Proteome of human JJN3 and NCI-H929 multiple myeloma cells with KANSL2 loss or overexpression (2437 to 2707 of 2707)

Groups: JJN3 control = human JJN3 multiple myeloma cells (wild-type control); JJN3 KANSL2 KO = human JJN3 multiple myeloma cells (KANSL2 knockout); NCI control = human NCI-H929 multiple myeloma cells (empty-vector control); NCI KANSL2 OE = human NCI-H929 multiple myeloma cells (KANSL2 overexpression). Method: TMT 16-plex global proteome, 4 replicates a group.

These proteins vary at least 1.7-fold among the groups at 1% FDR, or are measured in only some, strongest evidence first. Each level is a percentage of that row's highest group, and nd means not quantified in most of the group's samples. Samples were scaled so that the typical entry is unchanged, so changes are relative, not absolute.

gene name	JJN3 control	JJN3 KANSL2 KO	NCI control	NCI KANSL2 OE
MEGF9	96	100	56	55
PIN4	60	57	100	78
YWHAQ	84	100	54	54
HSP90AB2P	100	100	45	44
FAM222B	82	100	54	59
IRS2	82	100	57	58
IFT52	74	48	99	100
CDC42	89	100	55	55
SCN9A	45	57	100	100
DYNC2H1	100	99	49	46
KNTC1	100	81	56	69
SLC35A3	100	86	57	61
SASH1	59	56	100	96
ITPRIP	67	55	100	83
CFL2	57	65	84	100
SMAP	54	57	100	89
CD81	72	100	55	57
PPA1	96	100	55	58
KCTD18	77	57	100	98
POLR3G	100	99	55	61
GMFG	92	100	60	53
VPS37A	100	92	72	55
PCSK6	60	52	100	94
JMJD7/PLA2G4B	100	85	66	53
RRS1	55	75	100	86
HNRNPF	94	100	57	57
ITPKB	58	61	100	77
MKRN4P	58	56	98	100
CHN1	100	93	56	54
H2AC21	43	43	100	49
ABHD3	95	100	54	62
NEU1	45	100	58	61
CBFA2T2	60	53	100	85
RUSC1	54	53	90	100
MAGEA12	51	100	53	50
PLA2G12A	87	100	51	58
DDAH2	85	100	59	57
UROD	61	47	100	74
UCK2	51	61	78	100
RARA	100	88	53	52
C1QBP	100	86	56	51
ZNF524	90	100	69	55
DIXDC1	68	55	87	100
ZYG11A	80	100	50	57
ACBD4	72	56	96	100
BCL7A	84	100	59	52
YIPF4	63	57	95	100
ARID3B	84	100	62	57
GTF2H3	62	57	88	100
IQSEC1	57	68	100	95
SERPINI1	57	100	66	89
SAR1B	53	57	97	100
KCTD12	65	57	100	95
MSANTD2	60	56	95	100
HNRNPA2B1	86	100	51	50
VAMP4	58	51	100	97
MAPT	48	44	100	63
LEMD2	67	52	98	100
IFT81	87	57	94	100
ATF3	54	63	100	91
JADE2	99	100	56	59
PSAT1	51	61	100	95
STX17	100	81	54	55
BSCL2	100	84	60	57
GATA4	59	54	100	94
SFN	49	65	100	85
NDUFA13	60	53	82	100
ARV1	53	51	96	100
BET1L	55	74	100	80
BRI3BP	60	57	91	100
NIPSNAP3A	100	76	68	56
NDUFS2	66	57	100	100
RBBP4	89	100	57	59
NUDCD1	100	95	54	54
PLSCR1	82	100	52	52
ERG28	87	100	51	56
RSPRY1	99	100	61	57
PRKAG1	55	56	95	100
C14orf119	87	100	58	64
GSTA3	100	48	85	85
RBL2	100	88	62	56
SENP2	64	57	100	97
CHST14	83	58	93	100
PDLIM7	100	95	65	57
DPM3	53	51	90	100
SERF2	63	100	48	56
GPI	95	100	61	57
MYH14	97	100	55	52
ZDHHC14	79	100	58	57
MET	51	72	86	100
RPP21	56	55	100	91
CRADD	72	57	100	95
OPTN	100	99	56	56
MCM4	96	100	56	58
NMD3	88	100	57	58
BRPF3	64	57	94	100
CEP290	53	46	100	86
ERC2	94	100	54	47
HMGN3	100	99	78	44
CDT1	56	72	85	100
DTL	75	100	55	60
TRIM5	89	57	100	97
HABP2	100	77	47	49
KCTD5	85	100	54	58
SHROOM1	56	59	100	100
JUP	50	71	92	100
PRNP	58	70	100	94
CHST11	74	100	68	40
ATP5MK	54	55	89	100
HIBADH	100	70	71	52
PEF1	100	83	58	57
H1-5	100	100	68	57
TPGS1	53	57	100	93
BARGIN	56	60	100	98
GLTP	100	99	63	57
MTURN	100	98	61	56
RPL35A	53	54	93	100
PDGFC	88	45	100	99
GNG10	100	87	52	58
GMNN	71	100	51	68
TIGD1	55	57	90	100
CYCS	50	55	100	62
RAP2A	100	100	72	56
FUOM	54	53	83	100
GRK3	96	100	54	48
TPD52L1	56	58	100	84
TMEM70	54	59	80	100
CASKIN2	100	82	55	62
MB21D2	56	69	100	97
RC3H2	87	100	63	55
C9orf72	70	54	100	90
AIFM2	58	59	80	100
B3GAT3	100	94	60	53
FIS1	55	58	100	96
ALDH1A1	100	36	77	67
USP35	100	70	54	63
TSPO	100	87	53	58
ACTG1	97	100	53	49
NDUFAB1	100	91	59	55
SMUG1	73	56	100	96
NT5C2	56	67	94	100
IFIT3	56	62	96	100
DDIT4	100	51	64	53
IGFBP7	55	100	63	71
PSMC3IP	100	92	56	62
CHEK1	98	100	57	66
CYFIP1	48	52	100	84
CENPS	99	100	58	66
PGPEP1	57	57	100	86
DNAH5	90	100	66	55
CP	96	54	93	100
FSCN1	95	54	89	100
PPP1R14B	81	100	56	60
OIP5	100	87	57	66
LSM8	91	100	61	54
APOBEC3D	57	57	100	91
RALGPS2	57	63	100	95
CELSR3	90	100	61	54
DNAL1	100	52	78	88
TMCO4	72	57	100	98
POMZP3	100	79	47	55
NMNAT1	69	58	100	97
ADGRA3	76	100	57	62
TTC21B	68	49	90	100
SMIM26	86	100	56	73
DMRT1	62	100	54	38
POLR2L	88	100	58	56
BTF3	75	100	60	56
HEXA	100	77	65	53
EDC3	100	84	59	57
YIPF6	55	61	98	100
ILRUN	97	100	51	51
RALB	100	88	59	53
PRG4	52	52	100	75
TSPYL4	57	63	89	100
COPG2	100	57	86	74
TMEM50A	57	62	86	100
BCL2	100	91	66	54
DCTD	100	92	64	57
OASL	56	58	96	100
OSBPL7	100	83	59	53
MAST4	54	67	100	98
PFN3	91	100	47	83
POLE2	100	83	57	71
CKAP4	70	57	100	77
IFT25	100	79	65	55
RNPS1	96	100	59	56
BHMT/BHMT2	100	55	65	66
BMP1	92	56	100	97
SLC38A2	55	71	84	100
STC2	100	79	64	57
FURIN	56	70	93	100
UBASH3B	56	57	100	97
PNPLA6	67	58	92	100
OLFML3	92	53	88	100
VPS4B	100	98	64	57
KNSTRN	89	100	57	61
CHAC2	58	57	96	100
PIK3IP1	89	100	62	57
EXO1	56	65	85	100
BTRC	100	54	71	86
SHROOM2	47	63	100	88
SELENOT	50	60	76	100
TICRR	100	68	54	83
ARL13B	100	72	58	62
ENTPD6	86	100	57	58
RPN2	56	63	98	100
ATP1B1	40	39	91	100
PXMP2	100	92	56	58
MRPS14	100	89	57	57
LGALS3	96	100	79	54
ASH1L	57	65	86	100
FAM76B	53	57	85	100
SYAP1	76	100	55	49
PFKFB4	100	84	69	55
ALG10B/ALG10	67	57	91	100
SLF2	58	55	100	99
NRG2	56	100	83	73
YIPF5	41	40	72	100
BHLHA15	54	67	98	100
USB1	100	66	52	50
FAF1	99	100	57	53
POLR1D	84	100	67	57
CLOCK/NPAS2	54	57	100	99
E2F8	65	56	82	100
SYTL1	54	58	100	89
LAMA5	94	100	68	55
IDS	53	68	100	87
APOBR	56	100	90	59
PLP2	56	64	100	86
SEMA6D	76	100	55	56
SPC24	64	57	86	100
SNRPG/SNRPGP15	77	100	60	53
RPS29	82	100	56	55
AUTS2	75	100	71	57
MAT1A	100	55	92	91
ACAA1	100	92	70	56
SLCO4C1	100	95	49	41
ATP5F1E/ATP5F1EP2	48	55	100	86
SEMA4B	49	45	100	75
ZMIZ1	55	57	100	98
C11orf54	87	100	71	46
RPL29	76	100	79	54
SLC23A2	100	51	71	61
CROCC2	57	53	100	75
ENKD1	100	79	57	57
POLR2H	56	65	91	100
DET1	55	52	100	60
RPUSD1	73	100	57	69
ZSCAN26	72	57	100	79
CCND1	63	57	87	100
BRI3	91	100	61	57
FBXL19	100	70	41	51
NDRG2	42	34	99	100
S100A10	100	69	85	52
LITAF	72	100	50	54
SLC6A9	58	51	94	100
MANBAL	55	42	100	89
H1-3	100	78	96	56
ZNF496	89	100	54	60
MTRFR	77	100	83	58
FXYD5	90	100	71	54
POU2AF3	74	100	47	49
TLNRD1	53	60	100	60
WDFY2	85	100	57	56
RTN1	57	71	84	100
TACO1	100	73	55	51
CPLX1	100	95	56	60
NAGS	100	81	66	52
RRN3	81	100	56	59
ADCY9	54	66	100	80